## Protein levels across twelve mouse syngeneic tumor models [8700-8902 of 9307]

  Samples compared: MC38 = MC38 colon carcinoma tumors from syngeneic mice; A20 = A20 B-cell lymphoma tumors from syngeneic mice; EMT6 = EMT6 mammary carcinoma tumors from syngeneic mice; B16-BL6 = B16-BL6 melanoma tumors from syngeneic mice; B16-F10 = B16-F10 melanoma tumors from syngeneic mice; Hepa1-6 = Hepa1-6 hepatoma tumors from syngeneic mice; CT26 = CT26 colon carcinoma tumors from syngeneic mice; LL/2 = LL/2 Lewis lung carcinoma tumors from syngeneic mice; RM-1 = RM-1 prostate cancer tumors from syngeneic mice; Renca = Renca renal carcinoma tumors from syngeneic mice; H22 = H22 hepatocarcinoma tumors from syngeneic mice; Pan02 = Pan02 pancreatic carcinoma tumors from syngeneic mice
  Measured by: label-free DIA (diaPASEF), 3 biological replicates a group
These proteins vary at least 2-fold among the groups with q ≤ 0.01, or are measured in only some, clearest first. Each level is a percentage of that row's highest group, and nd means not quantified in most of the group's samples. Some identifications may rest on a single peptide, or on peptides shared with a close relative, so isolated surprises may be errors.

gene	protein name	MC38	A20	EMT6	B16-BL6	B16-F10	Hepa1-6	CT26	LL/2	RM-1	Renca	H22	Pan02
Sap130	Histone deacetylase complex subunit SAP130	53	84	61	68	69	74	73	71	100	50	73	54
Cnn1	Calponin-1	18	42	85	39	42	57	nd	21	nd	53	68	100
Orai2	Protein orai-2	23	100	53	66	60	56	83	50	51	85	77	71
Abcg3	ATP-binding cassette sub-family G member 3	83	70	59	70	49	71	33	100	47	36	23	64
Mmp13	Collagenase 3	nd	nd	29	nd	nd	100	nd	27	38	28	87	nd
Mettl4	N(6)-adenine-specific methyltransferase METTL4	30	100	32	28	24	21	56	83	45	38	47	22
Kctd20	BTB/POZ domain-containing protein KCTD20	50	100	75	54	64	48	nd	50	74	34	64	45
Abcc9	ATP-binding cassette sub-family C member 9	80	43	85	70	100	90	49	83	51	65	37	70
Armcx1	Armadillo repeat-containing X-linked protein 1	100	27	28	26	58	47	36	nd	26	nd	64	45
Letmd1	LETM1 domain-containing protein 1	71	99	49	56	85	52	74	74	67	100	77	75
Taf12	Transcription initiation factor TFIID subunit 12	69	100	71	45	55	50	77	69	74	43	42	50
Nphp3	Nephrocystin-3	91	53	79	55	46	38	32	62	59	95	100	83
Dalrd3	DALR anticodon-binding domain-containing protein 3	91	80	56	64	73	100	55	69	61	48	59	85
Bbs5	BBSome complex member BBS5	92	28	49	68	90	59	61	95	57	91	16	100
Usp12	Ubiquitin carboxyl-terminal hydrolase 12	56	48	87	48	59	100	73	67	63	96	54	69
Arid5a	AT-rich interactive domain-containing protein 5A	26	90	44	44	67	38	53	32	98	100	62	46
Eif1b	Eukaryotic translation initiation factor 1b	48	79	89	96	51	29	52	81	54	28	100	nd
Ndufa1	NADH dehydrogenase [ubiquinone] 1 alpha subcomplex subunit 1	57	58	44	47	100	26	43	44	42	67	31	33
Derpc	Decreased expression in renal and prostate cancer protein	40	28	35	37	51	100	41	nd	50	31	32	nd
Eif3g	Eukaryotic translation initiation factor 3 subunit G	68	85	69	63	45	84	62	70	78	54	100	64
Egln3	Prolyl hydroxylase EGLN3	47	38	100	65	36	58	36	29	29	65	51	42
Ankrd9	Ankyrin repeat domain-containing protein 9	31	nd	21	nd	nd	25	100	90	43	34	62	17
Tasor	Protein TASOR	85	95	77	73	92	96	70	49	100	90	75	83
Tmem127	Transmembrane protein 127	25	nd	29	46	81	22	34	100	33	30	nd	32
Map7d2	MAP7 domain-containing protein 2	nd	nd	nd	100	31	nd	nd	93	nd	nd	58	nd
Cetn1	Centrin-1	62	67	80	56	49	68	56	50	43	93	100	66
Tbc1d20	TBC1 domain family member 20	100	66	76	67	94	63	97	98	86	88	49	87
Mnt	Max-binding protein MNT	50	65	51	52	65	70	66	56	100	36	50	51
Phkg2	Phosphorylase b kinase gamma catalytic chain, liver/testis isoform	95	100	53	56	38	71	65	58	54	81	74	86
Pnisr	Arginine/serine-rich protein PNISR	66	100	44	77	97	65	72	80	86	43	75	50
Hnrnpa3	Heterogeneous nuclear ribonucleoprotein A3	60	76	53	53	77	61	74	65	100	63	46	58
Nlgn4l/Nlgn2/Nlgn3	Neuroligin 4-like	nd	nd	46	nd	31	nd	32	nd	59	nd	nd	100
Dppa4	Developmental pluripotency-associated protein 4	nd	nd	nd	nd	nd	100	nd	nd	nd	56	38	nd
Tlnrd1	Talin rod domain-containing protein 1	37	50	41	38	32	100	30	32	28	45	40	41
Tfam	Transcription factor A, mitochondrial	68	70	67	58	65	93	62	49	88	100	91	44
Ice2	Little elongation complex subunit 2	63	93	86	71	100	70	77	89	64	48	97	55
Pygm	Glycogen phosphorylase, muscle form	37	35	40	67	25	78	37	45	43	41	77	100
Synrg	Synergin gamma	62	100	49	86	53	89	61	71	82	90	88	90
Ccdc9b	Coiled-coil domain-containing protein 9B	23	24	70	22	20	53	44	32	69	100	33	59
Cfap61	Cilia- and flagella-associated protein 61	23	nd	nd	74	100	28	nd	nd	nd	nd	nd	nd
Il17ra	Interleukin-17 receptor A	89	100	80	51	62	44	51	88	43	51	56	52
Slc6a4	Sodium-dependent serotonin transporter	22	nd	88	28	87	25	100	31	nd	23	27	nd
Tuba8	Tubulin alpha-8 chain	38	38	37	nd	39	41	57	53	27	100	26	61
Ccp110	Centriolar coiled-coil protein of 110 kDa	69	70	45	52	55	45	48	54	52	100	71	36
Pde1c	Dual specificity calcium/calmodulin-dependent 3',5'-cyclic nucleotide phosphodiesterase 1C	nd	29	nd	100	24	nd	nd	nd	nd	nd	nd	nd
Litaf	Lipopolysaccharide-induced tumor necrosis factor-alpha factor homolog	53	33	80	78	78	35	43	44	31	100	53	76
Ganab	Neutral alpha-glucosidase AB	65	48	84	72	72	60	60	55	83	100	84	77
Cep112	Centrosomal protein of 112 kDa	94	51	74	84	100	54	67	78	65	65	48	46
Cby1	Protein chibby homolog 1	nd	26	35	95	100	29	51	58	45	29	19	65
Eef1b	Elongation factor 1-beta	53	47	83	59	55	64	51	58	56	60	100	69
Dsc2	Desmocollin-2	48	24	84	71	48	100	51	42	42	27	nd	52
Pcgf1	Polycomb group RING finger protein 1	51	80	28	60	75	63	30	48	70	33	100	46
Cep43	Centrosomal protein 43	50	86	63	55	67	46	50	73	87	59	100	46
Rnf41	E3 ubiquitin-protein ligase NRDP1	94	74	91	24	51	95	69	63	70	96	59	100
Erg	Transcriptional regulator ERG	34	53	68	34	35	100	64	84	63	55	76	77
Ldha	L-lactate dehydrogenase A chain	71	59	77	76	51	87	68	46	64	89	100	74
Slc7a11	Cystine/glutamate transporter	75	36	95	69	100	59	64	nd	48	34	33	nd
Eno1	Alpha-enolase	52	45	57	75	52	45	66	48	68	43	100	49
Unc45b	Protein unc-45 homolog B	nd	22	nd	50	41	nd	nd	nd	nd	nd	50	100
Kat2b	Histone acetyltransferase KAT2B	64	36	57	67	54	75	98	82	77	97	67	100
Tef	Thyrotroph embryonic factor	nd	50	34	36	60	nd	100	20	46	69	28	51
Abhd5	1-acylglycerol-3-phosphate O-acyltransferase ABHD5	55	39	51	88	100	36	24	49	48	77	67	36
Q9CWU4	UPF0690 protein C1orf52 homolog	35	100	97	66	68	42	41	41	100	65	52	32
Ppp1r35	Protein phosphatase 1 regulatory subunit 35	25	48	74	100	75	71	86	61	52	40	92	59
Bfar	Bifunctional apoptosis regulator	100	95	68	75	81	56	72	81	98	80	43	94
Tmem79	Transmembrane protein 79	nd	nd	100	nd	nd	30	nd	nd	nd	nd	nd	nd
Anapc13	Anaphase-promoting complex subunit 13	55	nd	35	93	40	45	61	68	74	25	38	100
Rpp14	Ribonuclease P protein subunit p14	56	67	50	52	50	59	64	72	53	50	100	44
Bdh2	Dehydrogenase/reductase SDR family member 6	nd	nd	nd	100	33	nd	nd	nd	nd	nd	nd	nd
Rpain	RPA-interacting protein	100	58	36	nd	47	40	28	64	55	37	99	51
Nova2	RNA-binding protein Nova-2	64	34	78	54	65	100	78	94	47	50	52	100
Foxj3	Forkhead box protein J3	50	66	47	65	58	100	55	57	75	54	71	45
Atp2a1	Sarcoplasmic/endoplasmic reticulum calcium ATPase 1	33	41	22	49	58	27	34	21	38	27	27	100
Twist2	Twist-related protein 2	20	nd	43	nd	nd	nd	79	81	100	37	nd	61
Aff4	AF4/FMR2 family member 4	46	61	48	87	77	90	46	63	91	61	100	53
Stk40	Serine/threonine-protein kinase 40	nd	58	nd	nd	57	56	nd	50	100	nd	nd	31
Xlr	X-linked lymphocyte-regulated protein PM1	63	83	27	18	nd	19	69	30	nd	61	100	29
Itga8	Integrin alpha-8	nd	nd	nd	100	18	nd	nd	nd	nd	47	nd	41
Crisp1	Cysteine-rich secretory protein 1	nd	nd	nd	nd	nd	100	nd	nd	22	nd	nd	nd
Rem2	GTP-binding protein REM 2	nd	nd	100	nd	nd	38	nd	nd	29	nd	nd	92
Vash1	Tubulinyl-Tyr carboxypeptidase 1	20	31	38	30	28	77	46	56	31	29	30	100
Cfap298	Cilia- and flagella-associated protein 298	87	100	41	66	39	81	54	51	52	83	85	56
Mtnd1	NADH-ubiquinone oxidoreductase chain 1	57	51	39	53	100	40	64	44	42	78	40	44
Cep290	Centrosomal protein of 290 kDa	81	53	56	88	79	100	62	63	50	70	55	40
Srek1ip1	Protein SREK1IP1	57	100	59	58	72	nd	28	61	46	nd	83	26
Ecm2	Extracellular matrix protein 2	nd	nd	100	nd	nd	nd	nd	25	21	30	67	33
Usf1	Upstream stimulatory factor 1	57	100	46	51	56	64	56	65	58	55	52	69
Tmem231	Transmembrane protein 231	44	84	88	93	72	nd	42	77	44	46	58	100
Zbtb41	Zinc finger and BTB domain-containing protein 41	61	26	nd	100	62	100	39	65	39	52	nd	72
Lrp5	Low-density lipoprotein receptor-related protein 5	40	nd	52	76	73	100	32	49	48	35	50	31
Piga	Phosphatidylinositol N-acetylglucosaminyltransferase subunit A	65	75	85	nd	nd	32	89	100	43	74	40	39
Usp20	Ubiquitin carboxyl-terminal hydrolase 20	80	48	83	96	79	42	63	67	67	100	54	66
Bmp8b	Bone morphogenetic protein 8B	nd	nd	nd	nd	nd	24	nd	nd	nd	nd	100	nd
Tsr3	18S rRNA aminocarboxypropyltransferase	76	63	43	44	54	62	67	43	100	46	58	50
Plvap	Plasmalemma vesicle-associated protein	62	48	76	58	80	57	66	100	98	44	42	66
Arv1	Protein ARV1	81	78	73	60	63	42	100	89	74	82	53	49
Pkm	Pyruvate kinase PKM	74	50	96	71	56	62	67	84	71	98	100	65
Fastkd3	FAST kinase domain-containing protein 3, mitochondrial	43	100	46	39	50	46	52	48	39	53	40	33
Pstk	L-seryl-tRNA(Sec) kinase	100	61	62	61	55	83	48	39	47	78	84	51
Hide1	Protein HIDE1	45	62	100	nd	nd	32	57	77	39	nd	81	78
Ccdc97	Coiled-coil domain-containing protein 97	96	81	45	79	100	78	70	67	70	62	62	61
Rnf8	E3 ubiquitin-protein ligase RNF8	79	100	51	26	53	78	57	87	75	nd	89	96
Rc3h2	Roquin-2	54	51	83	84	85	65	74	45	93	58	100	88
Hmg20b	SWI/SNF-related matrix-associated actin-dependent regulator of chromatin subfamily E member 1-related	76	91	77	49	55	83	62	76	79	61	47	100
Frs2	Fibroblast growth factor receptor substrate 2	35	37	80	100	86	45	68	41	76	50	83	49
Hps1	BLOC-3 complex member HPS1	70	98	75	78	70	79	69	60	47	70	73	100
Plcb2	1-phosphatidylinositol 4,5-bisphosphate phosphodiesterase beta-2	57	46	100	36	51	78	55	40	35	61	88	84
Yod1	Ubiquitin thioesterase OTU1	41	98	61	52	56	64	42	63	41	64	100	42
Dtx4	E3 ubiquitin-protein ligase DTX4	53	18	70	nd	nd	34	nd	42	30	69	nd	100
Ark2n	Protein ARK2N	59	50	57	100	68	38	62	57	95	56	75	47
Sdhc	Succinate dehydrogenase cytochrome b560 subunit, mitochondrial	51	44	63	78	89	61	100	58	56	59	95	59
Rpl13a	Large ribosomal subunit protein uL13	100	72	85	80	64	65	88	71	98	80	43	85
Eya2	Protein phosphatase EYA2	nd	nd	nd	nd	nd	nd	nd	21	nd	100	nd	nd
Fras1	Extracellular matrix organizing protein FRAS1	58	26	97	75	66	79	80	53	71	88	100	73
Brd1	Bromodomain-containing protein 1	62	98	47	56	84	67	100	67	82	52	65	80
Marveld2	MARVEL domain-containing protein 2	nd	78	nd	nd	nd	100	nd	53	nd	nd	nd	22
Cables2	CDK5 and ABL1 enzyme substrate 2	59	100	36	46	98	73	46	93	32	48	44	nd
Notch3	Neurogenic locus notch homolog protein 3	44	48	43	54	51	77	50	38	36	44	56	100
Nelfa	Negative elongation factor A	60	76	70	60	45	78	91	81	100	68	94	69
Serpinb11	Serpin B11	63	nd	nd	10	nd	36	25	nd	16	16	100	72
Usp42	Ubiquitin carboxyl-terminal hydrolase 42	50	65	45	81	100	49	35	56	61	39	71	41
Abhd1	Protein ABHD1	nd	31	100	nd	nd	nd	79	nd	nd	47	52	nd
Ppcdc	Phosphopantothenoylcysteine decarboxylase	54	41	60	56	56	48	58	40	65	85	43	100
Lrp1b	Low-density lipoprotein receptor-related protein 1B	67	26	100	59	44	50	70	60	52	84	62	59
Rnf5	E3 ubiquitin-protein ligase RNF5	48	66	49	56	100	34	60	68	78	56	75	52
Adipor2	Adiponectin receptor protein 2	34	nd	nd	88	100	nd	nd	32	nd	19	46	nd
Sanbr	SANT and BTB domain regulator of class switch recombination	30	nd	79	63	81	nd	77	71	62	29	47	100
Dld	Dihydrolipoyl dehydrogenase, mitochondrial	68	71	58	70	95	49	75	100	60	77	88	61
Slc30a3	Probable proton-coupled zinc antiporter SLC30A3	27	76	nd	nd	nd	nd	100	nd	nd	nd	nd	nd
Yju2b	Probable splicing factor YJU2B	100	80	38	72	90	51	77	70	93	98	75	45
Rps16	Small ribosomal subunit protein uS9	100	57	65	50	44	84	60	71	87	51	48	66
Il17rd	Interleukin-17 receptor D	26	nd	59	35	32	25	nd	nd	100	35	nd	57
Znf652	Zinc finger protein 652	45	44	62	46	59	100	46	67	69	71	58	70
Aoc3	Amine oxidase [copper-containing] 3	27	89	63	43	76	100	19	40	40	61	79	90
Olr1	Oxidized low-density lipoprotein receptor 1	nd	nd	74	50	72	29	53	57	27	37	100	34
Steap4	Metalloreductase STEAP4	32	45	86	51	100	34	22	54	55	38	67	55
Dcp2	m7GpppN-mRNA hydrolase	61	100	67	51	46	70	53	57	71	58	60	57
Nav3	Neuron navigator 3	47	nd	51	49	79	27	70	41	100	39	nd	27
Tnfsf12	Tumor necrosis factor ligand superfamily member 12	39	nd	72	nd	nd	36	100	64	22	58	27	30
Dpp4	Dipeptidyl peptidase 4	36	67	90	28	54	51	36	48	35	42	100	75
Nampt	Nicotinamide phosphoribosyltransferase	75	61	60	53	41	56	46	100	51	61	61	75
Taf10	Transcription initiation factor TFIID subunit 10	27	60	49	51	78	68	45	41	55	51	100	47
Mga	MAX gene-associated protein	53	100	71	55	77	59	62	75	73	49	95	49
Lsm6	U6 snRNA-associated Sm-like protein LSm6	57	100	52	52	39	50	50	57	52	43	78	45
Chmp4b	Charged multivesicular body protein 4b	53	45	75	58	78	54	58	48	66	100	72	47
Ydjc	Carbohydrate deacetylase	100	59	32	18	52	40	31	75	87	93	52	78
Cnih4	Protein cornichon homolog 4	55	72	81	45	92	53	100	69	90	32	77	64
Kcnq5	Potassium voltage-gated channel subfamily KQT member 5	18	95	nd	nd	81	nd	nd	100	37	nd	nd	nd
Pin4	Peptidyl-prolyl cis-trans isomerase NIMA-interacting 4	49	74	78	72	46	100	58	57	89	69	84	67
Hrob	Homologous recombination OB-fold protein	79	71	46	61	68	51	47	60	63	61	100	55
Phf20l1	PHD finger protein 20-like protein 1	85	65	48	98	100	73	41	54	62	63	55	63
Swsap1	ATPase SWSAP1	100	42	29	41	50	37	41	42	33	39	42	57
Tbcc	Tubulin-specific chaperone C	52	82	55	75	57	100	45	78	97	72	73	82
Sap30l	Histone deacetylase complex subunit SAP30L	32	39	29	57	56	37	39	45	100	37	42	55
Dchs1	Protocadherin-16	42	30	56	39	48	48	50	52	45	44	25	100
Rasip1	Ras-interacting protein 1	56	67	75	61	93	98	87	100	80	45	53	67
Ptpn4	Tyrosine-protein phosphatase non-receptor type 4	57	99	63	83	64	94	45	62	33	100	34	54
Pfdn2	Prefoldin subunit 2	58	80	80	73	46	74	68	71	67	73	100	63
Mtnd4l	NADH-ubiquinone oxidoreductase chain 4L	53	67	61	72	100	31	42	56	65	95	39	58
Irak3	Interleukin-1 receptor-associated kinase 3	42	nd	44	65	97	49	32	48	28	31	100	65
Igsf10	Immunoglobulin superfamily member 10	50	49	55	46	62	23	94	24	36	23	47	100
Rgs3	Regulator of G-protein signaling 3	46	44	52	100	73	85	43	53	60	48	55	71
Bcl11a	BCL11 transcription factor A	nd	100	26	nd	nd	nd	nd	nd	nd	nd	nd	nd
Tma7	Translation machinery-associated protein 7	73	100	34	61	52	32	nd	70	25	45	26	26
Pdcd1lg2	Programmed cell death 1 ligand 2	27	62	24	29	nd	61	49	56	21	19	100	25
Pias3	E3 SUMO-protein ligase PIAS3	49	52	52	35	45	67	84	92	100	58	50	87
Jak2	Tyrosine-protein kinase JAK2	54	55	61	53	73	95	82	60	78	45	60	100
Wsb2	WD repeat and SOCS box-containing protein 2	nd	nd	44	100	60	53	nd	28	38	nd	19	30
Sirt3	NAD-dependent protein deacetylase sirtuin-3	79	73	37	81	92	54	57	63	50	100	60	63
Cxxc5	CXXC-type zinc finger protein 5	nd	23	nd	21	nd	31	nd	78	100	27	nd	31
Spred3	Sprouty-related, EVH1 domain-containing protein 3	nd	nd	27	nd	nd	nd	20	nd	100	nd	nd	nd
Ppm1k	Protein phosphatase Mn(2+)-dependent 1K	nd	100	nd	35	27	27	20	23	nd	32	26	nd
Fbh1	F-box DNA helicase 1	46	48	62	96	72	69	62	59	75	62	61	100
Gpbp1l1	Vasculin-like protein 1	26	100	77	49	52	90	nd	42	70	59	61	nd
Medag	Mesenteric estrogen-dependent adipogenesis protein	52	nd	66	nd	nd	21	nd	nd	26	nd	nd	100
Tet2	Methylcytosine dioxygenase TET2	27	60	44	66	100	33	38	57	70	nd	nd	62
Dram2	DNA damage-regulated autophagy modulator protein 2	40	52	80	40	49	90	73	76	81	100	69	90
Gpatch2	G patch domain-containing protein 2	nd	84	26	70	100	36	nd	32	27	nd	31	nd
Rab36	Ras-related protein Rab-36	nd	nd	26	52	100	nd	nd	24	28	nd	nd	nd
Hspa1l	Heat shock 70 kDa protein 1-like	76	84	76	64	62	54	46	39	42	100	90	78
Ap3m2	AP-3 complex subunit mu-2	74	65	90	60	64	79	60	92	61	87	46	100
Ltb4r	Leukotriene B4 receptor 1	63	nd	100	nd	nd	nd	61	40	nd	13	29	76
Slc25a14	Brain mitochondrial carrier protein 1	84	77	82	96	100	55	100	77	70	53	58	48
Msx1	Homeobox protein MSX-1	31	47	54	100	40	32	39	30	24	67	45	38
Nat8f5	Probable N-acetyltransferase family 8 member 5	nd	nd	nd	100	41	nd	nd	nd	nd	nd	nd	nd
Dtwd1	tRNA-uridine aminocarboxypropyltransferase 1	92	66	84	45	35	65	90	100	65	73	92	49
Pdzrn3	E3 ubiquitin-protein ligase PDZRN3	25	nd	40	100	98	40	39	nd	62	24	27	79
Rpl28	Large ribosomal subunit protein eL28	95	71	77	66	57	67	66	72	100	72	48	61
Mzt2	Mitotic-spindle organizing protein 2	100	86	45	60	53	88	91	79	60	81	63	72
Cuedc1	CUE domain-containing protein 1	27	nd	68	85	39	78	48	62	65	34	33	100
Nudt6	Nucleoside diphosphate-linked moiety X motif 6	39	88	44	59	63	50	100	83	58	85	89	40
Ggt5	Glutathione hydrolase 5 proenzyme	43	50	85	38	49	60	38	59	39	97	100	76
Myc	Myc proto-oncogene protein	52	70	59	52	77	57	73	100	71	33	84	51
P01864	Ig gamma-2A chain C region secreted form	15	nd	nd	21	44	100	nd	57	28	nd	nd	31
Mtco1	Cytochrome c oxidase subunit 1	39	67	54	69	100	47	73	57	41	72	78	70
Birc3	Baculoviral IAP repeat-containing protein 3	nd	45	45	nd	nd	nd	nd	100	nd	75	68	21
Bcdin3d	RNA 5'-monophosphate methyltransferase	70	74	25	78	49	100	45	48	50	46	48	45
Znf239	Zinc finger protein 239	91	100	54	92	89	74	73	53	62	43	61	52
Cep135	Centrosomal protein of 135 kDa	63	100	57	76	81	40	61	52	60	51	67	55
Med22	Mediator of RNA polymerase II transcription subunit 22	70	93	67	58	56	62	79	50	68	62	100	61
Foxo4	Forkhead box protein O4	nd	nd	nd	100	51	nd	nd	nd	nd	nd	22	nd
Galnt11	Polypeptide N-acetylgalactosaminyltransferase 11	70	72	51	59	53	55	35	48	64	63	80	100
Slco1a4	Solute carrier organic anion transporter family member 1A4	nd	nd	nd	100	22	nd	nd	nd	nd	nd	nd	nd